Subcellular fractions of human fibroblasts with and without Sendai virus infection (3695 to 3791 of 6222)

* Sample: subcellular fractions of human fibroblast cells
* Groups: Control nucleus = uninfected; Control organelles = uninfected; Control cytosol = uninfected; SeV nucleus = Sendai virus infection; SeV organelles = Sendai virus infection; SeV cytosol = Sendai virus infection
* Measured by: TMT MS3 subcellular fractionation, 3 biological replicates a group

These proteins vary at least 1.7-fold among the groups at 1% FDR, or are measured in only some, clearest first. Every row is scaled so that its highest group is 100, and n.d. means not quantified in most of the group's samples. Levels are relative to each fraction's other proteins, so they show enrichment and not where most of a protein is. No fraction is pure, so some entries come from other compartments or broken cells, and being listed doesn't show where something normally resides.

* VPS35 endosomal protein-sorting factor-like (VPS35L) [Control nucleus = 35, Control organelles = 96, Control cytosol = 50, SeV nucleus = 35, SeV organelles = 100, SeV cytosol = 50]
* THO complex subunit 1 (THOC1) [Control nucleus = 96, Control organelles = 24, Control cytosol = 16, SeV nucleus = 100, SeV organelles = 20, SeV cytosol = 15]
* Lysosomal phospholipase A and acyltransferase (PLA2G15) [Control nucleus = 46, Control organelles = 100, Control cytosol = 32, SeV nucleus = 41, SeV organelles = 95, SeV cytosol = 33]
* Alpha-soluble NSF attachment protein (NAPA) [Control nucleus = 40, Control organelles = 95, Control cytosol = 100, SeV nucleus = 39, SeV organelles = 92, SeV cytosol = 98]
* Trafficking protein particle complex subunit 8 (TRAPPC8) [Control nucleus = 33, Control organelles = 100, Control cytosol = 91, SeV nucleus = 34, SeV organelles = 80, SeV cytosol = 99]
* DENN domain-containing protein 5A (DENND5A) [Control nucleus = 29, Control organelles = 54, Control cytosol = 86, SeV nucleus = 31, SeV organelles = 62, SeV cytosol = 100]
* WASH complex subunit 5 (WASHC5) [Control nucleus = 36, Control organelles = 93, Control cytosol = 75, SeV nucleus = 35, SeV organelles = 100, SeV cytosol = 77]
* Solute carrier family 25 member 16 (SLC25A16) [Control nucleus = 70, Control organelles = 100, Control cytosol = 23, SeV nucleus = 65, SeV organelles = 97, SeV cytosol = 25]
* Fasciculation and elongation protein zeta-2 (FEZ2) [Control nucleus = 27, Control organelles = 32, Control cytosol = 100, SeV nucleus = 27, SeV organelles = 35, SeV cytosol = 97]
* Stanniocalcin-2 (STC2) [Control nucleus = 73, Control organelles = 100, Control cytosol = 28, SeV nucleus = 35, SeV organelles = 57, SeV cytosol = 16]
* Splicing factor Cactin (CACTIN) [Control nucleus = 85, Control organelles = 26, Control cytosol = 52, SeV nucleus = 100, SeV organelles = 29, SeV cytosol = 45]
* Trafficking protein particle complex subunit 4 (TRAPPC4) [Control nucleus = 28, Control organelles = 59, Control cytosol = 100, SeV nucleus = 29, SeV organelles = 61, SeV cytosol = 96]
* Renin receptor (ATP6AP2) [Control nucleus = 71, Control organelles = 100, Control cytosol = 26, SeV nucleus = 77, SeV organelles = 95, SeV cytosol = 24]
* Activator of basal transcription 1 (ABT1) [Control nucleus = 90, Control organelles = 27, Control cytosol = 34, SeV nucleus = 100, SeV organelles = 23, SeV cytosol = 36]
* Serine/Arginine-related protein 53 (RSRC1) [Control nucleus = 83, Control organelles = 29, Control cytosol = 33, SeV nucleus = 100, SeV organelles = 26, SeV cytosol = 30]
* COP9 signalosome complex subunit 1 (GPS1) [Control nucleus = 42, Control organelles = 32, Control cytosol = 100, SeV nucleus = 44, SeV organelles = 29, SeV cytosol = 100]
* Double-stranded RNA-specific editase 1 (ADARB1) [Control nucleus = 100, Control organelles = 37, Control cytosol = 25, SeV nucleus = 84, SeV organelles = 32, SeV cytosol = 21]
* Cullin-2 (CUL2) [Control nucleus = 43, Control organelles = 33, Control cytosol = 93, SeV nucleus = 45, SeV organelles = 32, SeV cytosol = 100]
* Large ribosomal subunit protein mL65 (MRPS30) [Control nucleus = 82, Control organelles = 98, Control cytosol = 17, SeV nucleus = 78, SeV organelles = 100, SeV cytosol = 17]
* Electrogenic aspartate/glutamate antiporter SLC25A12, mitochondrial (SLC25A12) [Control nucleus = 71, Control organelles = 100, Control cytosol = 30, SeV nucleus = 64, SeV organelles = 88, SeV cytosol = 28]
* Protein BUD31 homolog (BUD31) [Control nucleus = 100, Control organelles = 31, Control cytosol = 22, SeV nucleus = 100, SeV organelles = 25, SeV cytosol = 22]
* Alpha-1,3-mannosyl-glycoprotein 4-beta-N-acetylglucosaminyltransferase B (MGAT4B) [Control nucleus = 45, Control organelles = 93, Control cytosol = 13, SeV nucleus = 32, SeV organelles = 100, SeV cytosol = 11]
* C1GALT1-specific chaperone 1 (C1GALT1C1) [Control nucleus = 43, Control organelles = 100, Control cytosol = 19, SeV nucleus = 42, SeV organelles = 88, SeV cytosol = 20]
* DNA primase large subunit (PRIM2) [Control nucleus = 85, Control organelles = 38, Control cytosol = 88, SeV nucleus = 82, SeV organelles = 33, SeV cytosol = 100]
* Large ribosomal subunit protein eL34 (RPL34) [Control nucleus = 52, Control organelles = 92, Control cytosol = 37, SeV nucleus = 54, SeV organelles = 100, SeV cytosol = 30]
* Rho-related GTP-binding protein RhoG (RHOG) [Control nucleus = 57, Control organelles = 97, Control cytosol = 36, SeV nucleus = 58, SeV organelles = 100, SeV cytosol = 35]
* Aldo-keto reductase family 1 member B10 (AKR1B10) [Control nucleus = 17, Control organelles = 18, Control cytosol = 95, SeV nucleus = 18, SeV organelles = 17, SeV cytosol = 100]
* Arginine/serine-rich protein PNISR (PNISR) [Control nucleus = 100, Control organelles = 25, Control cytosol = 36, SeV nucleus = 92, SeV organelles = 26, SeV cytosol = 36]
* Tax1-binding protein 3 (TAX1BP3) [Control nucleus = 29, Control organelles = 37, Control cytosol = 95, SeV nucleus = 31, SeV organelles = 35, SeV cytosol = 100]
* Diacylglycerol kinase alpha (DGKA) [Control nucleus = 31, Control organelles = 40, Control cytosol = 95, SeV nucleus = 34, SeV organelles = 45, SeV cytosol = 100]
* [Pyruvate dehydrogenase (acetyl-transferring)] kinase isozyme 1, mitochondrial (PDK1) [Control nucleus = 74, Control organelles = 100, Control cytosol = 33, SeV nucleus = 64, SeV organelles = 84, SeV cytosol = 30]
* BAG family molecular chaperone regulator 5 (BAG5) [Control nucleus = 44, Control organelles = 32, Control cytosol = 100, SeV nucleus = 45, SeV organelles = 32, SeV cytosol = 90]
* 28 kDa heat- and acid-stable phosphoprotein (PDAP1) [Control nucleus = 27, Control organelles = 56, Control cytosol = 100, SeV nucleus = 28, SeV organelles = 52, SeV cytosol = 97]
* D-aminoacyl-tRNA deacylase 1 (DTD1) [Control nucleus = 33, Control organelles = 36, Control cytosol = 94, SeV nucleus = 31, SeV organelles = 37, SeV cytosol = 100]
* Tensin-3 (TNS3) [Control nucleus = 37, Control organelles = 35, Control cytosol = 100, SeV nucleus = 37, SeV organelles = 40, SeV cytosol = 93]
* Bifunctional polynucleotide phosphatase/kinase (PNKP) [Control nucleus = 84, Control organelles = 31, Control cytosol = 27, SeV nucleus = 100, SeV organelles = 28, SeV cytosol = 25]
* Cytoglobin (CYGB) [Control nucleus = 14, Control organelles = 27, Control cytosol = 100, SeV nucleus = 19, SeV organelles = 27, SeV cytosol = 91]
* Mitogen-activated protein kinase kinase kinase 4 (MAP3K4) [Control nucleus = 23, Control organelles = 39, Control cytosol = 99, SeV nucleus = 23, SeV organelles = 37, SeV cytosol = 100]
* Transcription factor Gibbin (AHDC1) [Control nucleus = 100, Control organelles = 26, Control cytosol = 36, SeV nucleus = 90, SeV organelles = 25, SeV cytosol = 35]
* DNA-directed RNA polymerases I, II, and III subunit RPABC3 (POLR2H) [Control nucleus = 82, Control organelles = 26, Control cytosol = 100, SeV nucleus = 76, SeV organelles = 28, SeV cytosol = 88]
* NADH dehydrogenase [ubiquinone] 1 alpha subcomplex subunit 9, mitochondrial (NDUFA9) [Control nucleus = 78, Control organelles = 100, Control cytosol = 22, SeV nucleus = 77, SeV organelles = 83, SeV cytosol = 21]
* Carboxypeptidase D (CPD) [Control nucleus = 40, Control organelles = 100, Control cytosol = 29, SeV nucleus = 40, SeV organelles = 90, SeV cytosol = 32]
* Large ribosomal subunit protein mL37 (MRPL37) [Control nucleus = 81, Control organelles = 100, Control cytosol = 29, SeV nucleus = 72, SeV organelles = 76, SeV cytosol = 37]
* Pre-mRNA-processing factor 39 (PRPF39) [Control nucleus = 64, Control organelles = 28, Control cytosol = 89, SeV nucleus = 58, SeV organelles = 30, SeV cytosol = 100]
* Alpha-adducin (ADD1) [Control nucleus = 35, Control organelles = 48, Control cytosol = 100, SeV nucleus = 34, SeV organelles = 54, SeV cytosol = 89]
* Translation initiation factor eIF2B subunit delta (EIF2B4) [Control nucleus = 22, Control organelles = 49, Control cytosol = 88, SeV nucleus = 25, SeV organelles = 52, SeV cytosol = 100]
* WD repeat-containing protein 75 (WDR75) [Control nucleus = 79, Control organelles = 27, Control cytosol = 20, SeV nucleus = 100, SeV organelles = 23, SeV cytosol = 21]
* Matrix-remodeling-associated protein 5 (MXRA5) [Control nucleus = 100, Control organelles = 75, Control cytosol = 37, SeV nucleus = 98, SeV organelles = 82, SeV cytosol = 35]
* Methionine aminopeptidase 2 (METAP2) [Control nucleus = 35, Control organelles = 67, Control cytosol = 100, SeV nucleus = 36, SeV organelles = 66, SeV cytosol = 94]
* Mitochondrial ribonuclease P catalytic subunit (PRORP) [Control nucleus = 81, Control organelles = 98, Control cytosol = 31, SeV nucleus = 73, SeV organelles = 100, SeV cytosol = 33]
* Small ribosomal subunit protein eS12 (RPS12) [Control nucleus = 44, Control organelles = 90, Control cytosol = 38, SeV nucleus = 45, SeV organelles = 100, SeV cytosol = 32]
* TAF6-like RNA polymerase II p300/CBP-associated factor-associated factor 65 kDa subunit 6L (TAF6L) [Control nucleus = 100, Control organelles = 29, Control cytosol = 46, SeV nucleus = 90, SeV organelles = 28, SeV cytosol = 53]
* Non-structural maintenance of chromosomes element 3 homolog (NSMCE3) [Control nucleus = 100, Control organelles = 37, Control cytosol = 29, SeV nucleus = 83, SeV organelles = 31, SeV cytosol = 27]
* Ras-related protein Rab-6A (RAB6A) [Control nucleus = 39, Control organelles = 100, Control cytosol = 41, SeV nucleus = 37, SeV organelles = 98, SeV cytosol = 37]
* mRNA export factor RAE1 (RAE1) [Control nucleus = 94, Control organelles = 41, Control cytosol = 41, SeV nucleus = 100, SeV organelles = 37, SeV cytosol = 36]
* Negative elongation factor B (NELFB) [Control nucleus = 100, Control organelles = 29, Control cytosol = 35, SeV nucleus = 96, SeV organelles = 26, SeV cytosol = 33]
* Tyrosine-protein phosphatase non-receptor type 21 (PTPN21) [Control nucleus = 23, Control organelles = 61, Control cytosol = 100, SeV nucleus = 27, SeV organelles = 52, SeV cytosol = 93]
* Importin subunit beta-1 (KPNB1) [Control nucleus = 30, Control organelles = 32, Control cytosol = 97, SeV nucleus = 30, SeV organelles = 39, SeV cytosol = 100]
* Ataxin-10 (ATXN10) [Control nucleus = 29, Control organelles = 54, Control cytosol = 100, SeV nucleus = 29, SeV organelles = 49, SeV cytosol = 95]
* FH1/FH2 domain-containing protein 1 (FHOD1) [Control nucleus = 37, Control organelles = 41, Control cytosol = 100, SeV nucleus = 34, SeV organelles = 39, SeV cytosol = 92]
* BTB/POZ domain-containing protein KCTD17 (KCTD17) [Control nucleus = 28, Control organelles = 33, Control cytosol = 100, SeV nucleus = 32, SeV organelles = 36, SeV cytosol = 95]
* Integrator complex subunit 12 (INTS12) [Control nucleus = 73, Control organelles = 19, Control cytosol = 15, SeV nucleus = 100, SeV organelles = 17, SeV cytosol = 13]
* Adrenodoxin, mitochondrial (FDX1) [Control nucleus = 69, Control organelles = 100, Control cytosol = 30, SeV nucleus = 66, SeV organelles = 84, SeV cytosol = 29]
* TATA box-binding protein-like 2 (TBPL2) [Control nucleus = 100, Control organelles = 27, Control cytosol = 31, SeV nucleus = 99, SeV organelles = 26, SeV cytosol = 31]
* Prolyl 3-hydroxylase 2 (P3H2) [Control nucleus = 87, Control organelles = 94, Control cytosol = 36, SeV nucleus = 96, SeV organelles = 100, SeV cytosol = 36]
* Phosphatidylinositol-3,5-bisphosphate 3-phosphatase MTMR6 (MTMR6) [Control nucleus = 28, Control organelles = 100, Control cytosol = 81, SeV nucleus = 29, SeV organelles = 89, SeV cytosol = 85]
* Large ribosomal subunit protein uL23 (RPL23A) [Control nucleus = 47, Control organelles = 100, Control cytosol = 37, SeV nucleus = 47, SeV organelles = 93, SeV cytosol = 32]
* Thrombospondin-2 (THBS2) [Control nucleus = 60, Control organelles = 100, Control cytosol = 36, SeV nucleus = 46, SeV organelles = 79, SeV cytosol = 32]
* Ataxin-3 (ATXN3) [Control nucleus = 27, Control organelles = 29, Control cytosol = 99, SeV nucleus = 25, SeV organelles = 30, SeV cytosol = 100]
* Extended synaptotagmin-2 (ESYT2) [Control nucleus = 71, Control organelles = 99, Control cytosol = 31, SeV nucleus = 77, SeV organelles = 100, SeV cytosol = 31]
* cAMP-dependent protein kinase type I-beta regulatory subunit (PRKAR1B) [Control nucleus = 22, Control organelles = 22, Control cytosol = 100, SeV nucleus = 23, SeV organelles = 26, SeV cytosol = 97]
* ATPase family AAA domain-containing protein 3A (ATAD3A) [Control nucleus = 75, Control organelles = 100, Control cytosol = 25, SeV nucleus = 71, SeV organelles = 91, SeV cytosol = 24]
* Collagen alpha-1(XI) chain (COL11A1) [Control nucleus = 87, Control organelles = 98, Control cytosol = 31, SeV nucleus = 80, SeV organelles = 100, SeV cytosol = 27]
* DNA-directed RNA polymerase II subunit RPB2 (POLR2B) [Control nucleus = 91, Control organelles = 37, Control cytosol = 90, SeV nucleus = 100, SeV organelles = 34, SeV cytosol = 92]
* Rho guanine nucleotide exchange factor 6 (ARHGEF6) [Control nucleus = 34, Control organelles = 66, Control cytosol = 93, SeV nucleus = 31, SeV organelles = 74, SeV cytosol = 100]
* Protein SCO1 homolog, mitochondrial (SCO1) [Control nucleus = 82, Control organelles = 100, Control cytosol = 20, SeV nucleus = 66, SeV organelles = 83, SeV cytosol = 16]
* Peflin (PEF1) [Control nucleus = 23, Control organelles = 23, Control cytosol = 100, SeV nucleus = 24, SeV organelles = 23, SeV cytosol = 95]
* Palmitoyl-protein thioesterase 1 (PPT1) [Control nucleus = 40, Control organelles = 100, Control cytosol = 29, SeV nucleus = 42, SeV organelles = 87, SeV cytosol = 31]
* Protein wntless homolog (WLS) [Control nucleus = 74, Control organelles = 100, Control cytosol = 34, SeV nucleus = 86, SeV organelles = 97, SeV cytosol = 30]
* Ran GTPase-activating protein 1 (RANGAP1) [Control nucleus = 43, Control organelles = 36, Control cytosol = 100, SeV nucleus = 41, SeV organelles = 36, SeV cytosol = 98]
* Large ribosomal subunit protein uL14 (RPL23) [Control nucleus = 43, Control organelles = 100, Control cytosol = 35, SeV nucleus = 44, SeV organelles = 93, SeV cytosol = 35]
* Calsyntenin-1 (CLSTN1) [Control nucleus = 53, Control organelles = 100, Control cytosol = 31, SeV nucleus = 55, SeV organelles = 93, SeV cytosol = 30]
* Slit homolog 2 protein (SLIT2) [Control nucleus = 55, Control organelles = 91, Control cytosol = 35, SeV nucleus = 53, SeV organelles = 100, SeV cytosol = 34]
* Protein HEXIM1 (HEXIM1) [Control nucleus = 95, Control organelles = 22, Control cytosol = 92, SeV nucleus = 100, SeV organelles = 23, SeV cytosol = 98]
* Single-stranded DNA-binding protein, mitochondrial (SSBP1) [Control nucleus = 85, Control organelles = 100, Control cytosol = 30, SeV nucleus = 72, SeV organelles = 97, SeV cytosol = 33]
* Actin-related protein 2/3 complex subunit 5 (ARPC5) [Control nucleus = 36, Control organelles = 38, Control cytosol = 100, SeV nucleus = 34, SeV organelles = 42, SeV cytosol = 97]
* Breast cancer anti-estrogen resistance protein 3 (BCAR3) [Control nucleus = 29, Control organelles = 47, Control cytosol = 100, SeV nucleus = 31, SeV organelles = 60, SeV cytosol = 100]
* NCK-interacting protein with SH3 domain (NCKIPSD) [Control nucleus = 29, Control organelles = 37, Control cytosol = 98, SeV nucleus = 31, SeV organelles = 41, SeV cytosol = 100]
* Leucine-rich repeat and WD repeat-containing protein 1 (LRWD1) [Control nucleus = 88, Control organelles = 33, Control cytosol = 29, SeV nucleus = 100, SeV organelles = 34, SeV cytosol = 25]
* 2-(3-amino-3-carboxypropyl)histidine synthase subunit 1 (DPH1) [Control nucleus = 27, Control organelles = 47, Control cytosol = 90, SeV nucleus = 29, SeV organelles = 42, SeV cytosol = 100]
* Transmembrane protein 33 (TMEM33) [Control nucleus = 61, Control organelles = 96, Control cytosol = 31, SeV nucleus = 67, SeV organelles = 100, SeV cytosol = 26]
* HLA class I histocompatibility antigen, C alpha chain (HLA-C) [Control nucleus = 54, Control organelles = 71, Control cytosol = 20, SeV nucleus = 67, SeV organelles = 100, SeV cytosol = 20]
* Pre-mRNA-splicing factor ISY1 homolog (ISY1) [Control nucleus = 91, Control organelles = 27, Control cytosol = 33, SeV nucleus = 100, SeV organelles = 24, SeV cytosol = 32]
* Stomatin-like protein 2, mitochondrial (STOML2) [Control nucleus = 71, Control organelles = 100, Control cytosol = 23, SeV nucleus = 65, SeV organelles = 99, SeV cytosol = 26]
* Nuclear receptor coactivator 3 (NCOA3) [Control nucleus = 100, Control organelles = 30, Control cytosol = 68, SeV nucleus = 100, SeV organelles = 32, SeV cytosol = 80]
* Beta-hexosaminidase subunit alpha (HEXA) [Control nucleus = 40, Control organelles = 100, Control cytosol = 27, SeV nucleus = 40, SeV organelles = 84, SeV cytosol = 30]
* Casein kinase II subunit alpha' (CSNK2A2) [Control nucleus = 66, Control organelles = 28, Control cytosol = 100, SeV nucleus = 62, SeV organelles = 32, SeV cytosol = 97]